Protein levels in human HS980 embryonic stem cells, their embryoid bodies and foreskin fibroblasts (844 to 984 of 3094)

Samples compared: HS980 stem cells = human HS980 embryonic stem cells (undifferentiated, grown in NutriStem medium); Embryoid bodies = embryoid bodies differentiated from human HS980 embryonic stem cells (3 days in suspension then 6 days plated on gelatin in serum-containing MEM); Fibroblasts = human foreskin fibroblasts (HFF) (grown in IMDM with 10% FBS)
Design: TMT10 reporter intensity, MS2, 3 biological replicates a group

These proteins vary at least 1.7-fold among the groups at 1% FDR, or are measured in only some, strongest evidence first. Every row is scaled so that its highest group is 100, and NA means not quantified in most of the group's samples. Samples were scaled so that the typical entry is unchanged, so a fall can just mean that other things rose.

Acylphosphatase-2 (ACYP2): HS980 stem cells = 37, Embryoid bodies = 46, Fibroblasts = 100; NAD(P) transhydrogenase, mitochondrial (NNT): HS980 stem cells = 40, Embryoid bodies = 98, Fibroblasts = 100; Serine/threonine-protein kinase LMTK2 (LMTK2): HS980 stem cells = 34, Embryoid bodies = 60, Fibroblasts = 100; Plasminogen receptor (KT) (PLGRKT): HS980 stem cells = 36, Embryoid bodies = 54, Fibroblasts = 100; DNA-binding protein inhibitor ID-1 (ID1): HS980 stem cells = 100, Embryoid bodies = 36, Fibroblasts = 59; Delta(24)-sterol reductase (DHCR24): HS980 stem cells = 100, Embryoid bodies = 51, Fibroblasts = 39; Apolipoprotein L2 (APOL2): HS980 stem cells = 39, Embryoid bodies = 45, Fibroblasts = 100; CYFIP-related Rac1 interactor A (CYRIA): HS980 stem cells = 40, Embryoid bodies = 100, Fibroblasts = 41; Dickkopf-related protein 1 (DKK1): HS980 stem cells = 19, Embryoid bodies = 20, Fibroblasts = 100; 1-phosphatidylinositol 4,5-bisphosphate phosphodiesterase beta-4 (PLCB4): HS980 stem cells = 38, Embryoid bodies = 40, Fibroblasts = 100; Prostaglandin G/H synthase 2 (PTGS2): HS980 stem cells = 35, Embryoid bodies = 35, Fibroblasts = 100; Growth arrest-specific protein 7 (GAS7): HS980 stem cells = 37, Embryoid bodies = 100, Fibroblasts = 39; GrpE protein homolog 2, mitochondrial (GRPEL2): HS980 stem cells = 100, Embryoid bodies = 38, Fibroblasts = 40; Membrane-associated guanylate kinase, WW and PDZ domain-containing protein 3 (MAGI3): HS980 stem cells = 37, Embryoid bodies = 100, Fibroblasts = 41; Metal transporter CNNM4 (CNNM4): HS980 stem cells = 40, Embryoid bodies = 100, Fibroblasts = 37; Forkhead box protein O1 (FOXO1): HS980 stem cells = 100, Embryoid bodies = 71, Fibroblasts = 38; Scaffold protein ILK (ILK): HS980 stem cells = 38, Embryoid bodies = 54, Fibroblasts = 100; Grainyhead-like protein 2 homolog (GRHL2): HS980 stem cells = 37, Embryoid bodies = 100, Fibroblasts = 35; Noggin (NOG): HS980 stem cells = 27, Embryoid bodies = 100, Fibroblasts = 57; Tetraspanin-4 (TSPAN4): HS980 stem cells = 41, Embryoid bodies = 34, Fibroblasts = 100; Rho family-interacting cell polarization regulator 1 (RIPOR1): HS980 stem cells = 34, Embryoid bodies = 66, Fibroblasts = 100; Chromobox protein homolog 5 (CBX5): HS980 stem cells = 67, Embryoid bodies = 100, Fibroblasts = 34; Calcium/calmodulin-dependent protein kinase type 1 (CAMK1): HS980 stem cells = 37, Embryoid bodies = 35, Fibroblasts = 100; Ras GTPase-activating protein 3 (RASA3): HS980 stem cells = 53, Embryoid bodies = 37, Fibroblasts = 100; Procollagen galactosyltransferase 1 (COLGALT1): HS980 stem cells = 39, Embryoid bodies = 45, Fibroblasts = 100.
Kinesin-like protein KIF13B (KIF13B): HS980 stem cells = 45, Embryoid bodies = 100, Fibroblasts = 37; E3 ISG15--protein ligase HERC5 (HERC5): HS980 stem cells = 100, Embryoid bodies = 68, Fibroblasts = 39; Protein HID1 (HID1): HS980 stem cells = 40, Embryoid bodies = 100, Fibroblasts = 39; Zinc finger protein 66 (ZNF66): HS980 stem cells = 100, Embryoid bodies = 56, Fibroblasts = 34; High mobility group nucleosome-binding domain-containing protein 5 (HMGN5): HS980 stem cells = 100, Embryoid bodies = 70, Fibroblasts = 34; Molybdopterin synthase catalytic subunit (MOCS2): HS980 stem cells = 35, Embryoid bodies = 45, Fibroblasts = 100; Poly [ADP-ribose] polymerase 1 (PARP1): HS980 stem cells = 100, Embryoid bodies = 87, Fibroblasts = 37; Nicotinate-nucleotide pyrophosphorylase [carboxylating] (QPRT): HS980 stem cells = 50, Embryoid bodies = 100, Fibroblasts = 39; Serine/threonine-protein phosphatase CPPED1 (CPPED1): HS980 stem cells = 39, Embryoid bodies = 44, Fibroblasts = 100; Pentraxin-related protein PTX3 (PTX3): HS980 stem cells = 34, Embryoid bodies = 39, Fibroblasts = 100; 2-aminomuconic semialdehyde dehydrogenase (ALDH8A1): HS980 stem cells = 33, Embryoid bodies = 64, Fibroblasts = 100; Interferon-induced protein with tetratricopeptide repeats 2 (IFIT2): HS980 stem cells = 31, Embryoid bodies = 40, Fibroblasts = 100; Zinc finger protein 185 (ZNF185): HS980 stem cells = 39, Embryoid bodies = 100, Fibroblasts = 67; Nicotinamide/nicotinic acid mononucleotide adenylyltransferase 1 (NMNAT1): HS980 stem cells = 37, Embryoid bodies = 65, Fibroblasts = 100; Beta-galactosidase (GLB1): HS980 stem cells = 39, Embryoid bodies = 100, Fibroblasts = 63; Constitutive coactivator of PPAR-gamma-like protein 1 (FAM120A): HS980 stem cells = 40, Embryoid bodies = 46, Fibroblasts = 100; 2-oxoadipate dehydrogenase complex component E1 (DHTKD1): HS980 stem cells = 56, Embryoid bodies = 100, Fibroblasts = 39; Microtubule-associated protein RP/EB family member 3 (MAPRE3): HS980 stem cells = 39, Embryoid bodies = 42, Fibroblasts = 100; Signal transducer and activator of transcription 1-alpha/beta (STAT1): HS980 stem cells = 39, Embryoid bodies = 48, Fibroblasts = 100; Acyl-CoA (8-3)-desaturase (FADS1): HS980 stem cells = 100, Embryoid bodies = 39, Fibroblasts = 47; CAP-Gly domain-containing linker protein 2 (CLIP2): HS980 stem cells = 51, Embryoid bodies = 40, Fibroblasts = 100; Matrix-remodeling-associated protein 5 (MXRA5): HS980 stem cells = 37, Embryoid bodies = 69, Fibroblasts = 100; Glypican-1 (GPC1): HS980 stem cells = 35, Embryoid bodies = 36, Fibroblasts = 100; Very long-chain specific acyl-CoA dehydrogenase, mitochondrial (ACADVL): HS980 stem cells = 39, Embryoid bodies = 58, Fibroblasts = 100; Antigen peptide transporter 2 (TAP2): HS980 stem cells = 34, Embryoid bodies = 38, Fibroblasts = 100.
Epsilon-sarcoglycan (SGCE): HS980 stem cells = 28, Embryoid bodies = 37, Fibroblasts = 100; NAD-dependent protein deacetylase sirtuin-1 (SIRT1): HS980 stem cells = 100, Embryoid bodies = 49, Fibroblasts = 40; Apolipoprotein E (APOE): HS980 stem cells = 71, Embryoid bodies = 100, Fibroblasts = 39; Neuronal cell adhesion molecule (NRCAM): HS980 stem cells = 32, Embryoid bodies = 28, Fibroblasts = 100; Inactive tyrosine-protein kinase PEAK1 (PEAK1): HS980 stem cells = 40, Embryoid bodies = 48, Fibroblasts = 100; Dystonin (DST): HS980 stem cells = 42, Embryoid bodies = 40, Fibroblasts = 100; Serine/threonine-protein kinase WNK3 (WNK3): HS980 stem cells = 100, Embryoid bodies = 46, Fibroblasts = 40; Arf-GAP with SH3 domain, ANK repeat and PH domain-containing protein 2 (ASAP2): HS980 stem cells = 39, Embryoid bodies = 62, Fibroblasts = 100; Extracellular superoxide dismutase [Cu-Zn] (SOD3): HS980 stem cells = 37, Embryoid bodies = 100, Fibroblasts = 33; Protein RCC2 (RCC2): HS980 stem cells = 100, Embryoid bodies = 69, Fibroblasts = 39; Probable serine carboxypeptidase CPVL (CPVL): HS980 stem cells = 46, Embryoid bodies = 100, Fibroblasts = 38; Dual specificity mitogen-activated protein kinase kinase 3 (MAP2K3): HS980 stem cells = 41, Embryoid bodies = 41, Fibroblasts = 100; Transgelin-2 (TAGLN2): HS980 stem cells = 40, Embryoid bodies = 80, Fibroblasts = 100; Nuclear pore membrane glycoprotein 210 (NUP210): HS980 stem cells = 100, Embryoid bodies = 94, Fibroblasts = 41; Nuclear factor of activated T-cells, cytoplasmic 4 (NFATC4): HS980 stem cells = 41, Embryoid bodies = 37, Fibroblasts = 100; Sodium channel and clathrin linker 1 (SCLT1): HS980 stem cells = 100, Embryoid bodies = 35, Fibroblasts = 39; Left-right determination factor 2 (LEFTY2): HS980 stem cells = 100, Embryoid bodies = 47, Fibroblasts = 40; WASH complex subunit 3 (WASHC3): HS980 stem cells = 37, Embryoid bodies = 61, Fibroblasts = 100; High mobility group protein B3 (HMGB3): HS980 stem cells = 84, Embryoid bodies = 100, Fibroblasts = 38; Glycolipid transfer protein (GLTP): HS980 stem cells = 41, Embryoid bodies = 43, Fibroblasts = 100; Electrogenic sodium bicarbonate cotransporter 1 (SLC4A4): HS980 stem cells = 37, Embryoid bodies = 33, Fibroblasts = 100; DNA dC->dU-editing enzyme APOBEC-3C (APOBEC3C): HS980 stem cells = 33, Embryoid bodies = 33, Fibroblasts = 100; Coronin-2A (CORO2A): HS980 stem cells = 76, Embryoid bodies = 100, Fibroblasts = 40; Gastrin/cholecystokinin type B receptor (CCKBR): HS980 stem cells = 19, Embryoid bodies = 100, Fibroblasts = 67; CapZ-interacting protein (RCSD1): HS980 stem cells = 37, Embryoid bodies = 100, Fibroblasts = 31.
Formin-binding protein 1-like (FNBP1L): HS980 stem cells = 78, Embryoid bodies = 100, Fibroblasts = 40; Fermitin family homolog 3 (FERMT3): HS980 stem cells = 30, Embryoid bodies = 62, Fibroblasts = 100; Cytochrome P450 2S1 (CYP2S1): HS980 stem cells = 100, Embryoid bodies = 60, Fibroblasts = 40; Lipolysis-stimulated lipoprotein receptor (LSR): HS980 stem cells = 100, Embryoid bodies = 80, Fibroblasts = 40; Synaptopodin (SYNPO): HS980 stem cells = 41, Embryoid bodies = 100, Fibroblasts = 97; BAG family molecular chaperone regulator 2 (BAG2): HS980 stem cells = 52, Embryoid bodies = 39, Fibroblasts = 100; Basement membrane-specific heparan sulfate proteoglycan core protein (HSPG2): HS980 stem cells = 41, Embryoid bodies = 93, Fibroblasts = 100; Thrombospondin-2 (THBS2): HS980 stem cells = 39, Embryoid bodies = 38, Fibroblasts = 100; Dedicator of cytokinesis protein 5 (DOCK5): HS980 stem cells = 40, Embryoid bodies = 41, Fibroblasts = 100; Zinc finger and BTB domain-containing protein 24 (ZBTB24): HS980 stem cells = 100, Embryoid bodies = 41, Fibroblasts = 28; Zinc finger protein 703 (ZNF703): HS980 stem cells = 32, Embryoid bodies = 81, Fibroblasts = 100; Protein phosphatase 1F (PPM1F): HS980 stem cells = 40, Embryoid bodies = 51, Fibroblasts = 100; Tensin-3 (TNS3): HS980 stem cells = 40, Embryoid bodies = 79, Fibroblasts = 100; Nuclear body protein SP140-like protein (SP140L): HS980 stem cells = 35, Embryoid bodies = 46, Fibroblasts = 100; G-protein coupled receptor-associated sorting protein 2 (GPRASP2): HS980 stem cells = 100, Embryoid bodies = 41, Fibroblasts = 40; Serine incorporator 1 (SERINC1): HS980 stem cells = 36, Embryoid bodies = 38, Fibroblasts = 100; Rho GDP-dissociation inhibitor 1 (ARHGDIA): HS980 stem cells = 40, Embryoid bodies = 49, Fibroblasts = 100; Rho-related BTB domain-containing protein 3 (RHOBTB3): HS980 stem cells = 34, Embryoid bodies = 55, Fibroblasts = 100; Histone H1.3 (H1-3): HS980 stem cells = 88, Embryoid bodies = 100, Fibroblasts = 39; Alpha-L-iduronidase (IDUA): HS980 stem cells = 38, Embryoid bodies = 46, Fibroblasts = 100; Oxysterol-binding protein-related protein 5 (OSBPL5): HS980 stem cells = 40, Embryoid bodies = 69, Fibroblasts = 100; Major facilitator superfamily domain-containing protein 12 (MFSD12): HS980 stem cells = 27, Embryoid bodies = 62, Fibroblasts = 100; Mitochondrial basic amino acids transporter (SLC25A29): HS980 stem cells = 100, Embryoid bodies = 49, Fibroblasts = 36; Liprin-beta-1 (PPFIBP1): HS980 stem cells = 41, Embryoid bodies = 87, Fibroblasts = 100; Spindle and kinetochore-associated protein 3 (SKA3): HS980 stem cells = 100, Embryoid bodies = 53, Fibroblasts = 38.
17S U2 SnRNP complex component HTATSF1 (HTATSF1): HS980 stem cells = 85, Embryoid bodies = 100, Fibroblasts = 40; Dual specificity protein kinase TTK (TTK): HS980 stem cells = 100, Embryoid bodies = 52, Fibroblasts = 40; Core histone macro-H2A.2 (MACROH2A2): HS980 stem cells = 41, Embryoid bodies = 100, Fibroblasts = 41; Electrogenic aspartate/glutamate antiporter SLC25A12, mitochondrial (SLC25A12): HS980 stem cells = 45, Embryoid bodies = 40, Fibroblasts = 100; Ras-related protein Rab-19 (RAB19): HS980 stem cells = 100, Embryoid bodies = 65, Fibroblasts = 28; Thymidine phosphorylase (TYMP): HS980 stem cells = 29, Embryoid bodies = 57, Fibroblasts = 100; Zinc finger and SCAN domain-containing protein 10 (ZSCAN10): HS980 stem cells = 100, Embryoid bodies = 38, Fibroblasts = 45; Caspase-7 (CASP7): HS980 stem cells = 37, Embryoid bodies = 70, Fibroblasts = 100; Kalirin (KALRN): HS980 stem cells = 30, Embryoid bodies = 100, Fibroblasts = 34; BAG family molecular chaperone regulator 3 (BAG3): HS980 stem cells = 40, Embryoid bodies = 76, Fibroblasts = 100; EGF-containing fibulin-like extracellular matrix protein 1 (EFEMP1): HS980 stem cells = 39, Embryoid bodies = 68, Fibroblasts = 100; Prolow-density lipoprotein receptor-related protein 1 (LRP1): HS980 stem cells = 40, Embryoid bodies = 55, Fibroblasts = 100; Acyl-CoA-binding protein (DBI): HS980 stem cells = 80, Embryoid bodies = 100, Fibroblasts = 40; Mortality factor 4-like protein 2 (MORF4L2): HS980 stem cells = 100, Embryoid bodies = 51, Fibroblasts = 40; RNA-binding protein 47 (RBM47): HS980 stem cells = 51, Embryoid bodies = 100, Fibroblasts = 40; Rho GTPase-activating protein 22 (ARHGAP22): HS980 stem cells = 38, Embryoid bodies = 37, Fibroblasts = 100; Prolyl 3-hydroxylase 1 (P3H1): HS980 stem cells = 56, Embryoid bodies = 40, Fibroblasts = 100; Histone H1.10 (H1-10): HS980 stem cells = 51, Embryoid bodies = 100, Fibroblasts = 41; Cationic amino acid transporter 3 (SLC7A3): HS980 stem cells = 83, Embryoid bodies = 100, Fibroblasts = 38; Fibronectin type-III domain-containing protein 3A (FNDC3A): HS980 stem cells = 40, Embryoid bodies = 53, Fibroblasts = 100; Pleckstrin homology-like domain family B member 3 (PHLDB3): HS980 stem cells = 37, Embryoid bodies = 100, Fibroblasts = 39; Beta-galactosidase-1-like protein (GLB1L): HS980 stem cells = 26, Embryoid bodies = 61, Fibroblasts = 100; UMP-CMP kinase (CMPK1): HS980 stem cells = 40, Embryoid bodies = 51, Fibroblasts = 100; Leucine-rich repeat flightless-interacting protein 2 (LRRFIP2): HS980 stem cells = 36, Embryoid bodies = 39, Fibroblasts = 100; Ankyrin repeat domain-containing protein 63 (ANKRD63): HS980 stem cells = 34, Embryoid bodies = 100, Fibroblasts = 31.
Zinc finger protein 483 (ZNF483): HS980 stem cells = 100, Embryoid bodies = 42, Fibroblasts = 35; 1-phosphatidylinositol 4,5-bisphosphate phosphodiesterase delta-1 (PLCD1): HS980 stem cells = 41, Embryoid bodies = 48, Fibroblasts = 100; RING1 and YY1-binding protein (RYBP): HS980 stem cells = 69, Embryoid bodies = 100, Fibroblasts = 40; CDKN2AIP N-terminal-like protein (CDKN2AIPNL): HS980 stem cells = 100, Embryoid bodies = 42, Fibroblasts = 37; Melatonin-related receptor (GPR50): HS980 stem cells = 44, Embryoid bodies = 100, Fibroblasts = 33; FMR1-interacting protein NUFIP1 (NUFIP1): HS980 stem cells = 100, Embryoid bodies = 44, Fibroblasts = 38; Rho GTPase-activating protein 18 (ARHGAP18): HS980 stem cells = 34, Embryoid bodies = 74, Fibroblasts = 100; Protein Hook homolog 1 (HOOK1): HS980 stem cells = 86, Embryoid bodies = 100, Fibroblasts = 41; DNA replication licensing factor MCM4 (MCM4): HS980 stem cells = 100, Embryoid bodies = 69, Fibroblasts = 40; Synaptojanin-1 (SYNJ1): HS980 stem cells = 40, Embryoid bodies = 68, Fibroblasts = 100; Beta-parvin (PARVB): HS980 stem cells = 50, Embryoid bodies = 41, Fibroblasts = 100; SH3 domain-binding glutamic acid-rich protein (SH3BGR): HS980 stem cells = 100, Embryoid bodies = 58, Fibroblasts = 33; Rho GTPase-activating protein 4 (ARHGAP4): HS980 stem cells = 100, Embryoid bodies = 75, Fibroblasts = 37; Myosin regulatory light polypeptide 9 (MYL9): HS980 stem cells = 39, Embryoid bodies = 62, Fibroblasts = 100; Angiomotin (AMOT): HS980 stem cells = 36, Embryoid bodies = 100, Fibroblasts = 41; Cytidine deaminase (CDA): HS980 stem cells = 46, Embryoid bodies = 38, Fibroblasts = 100.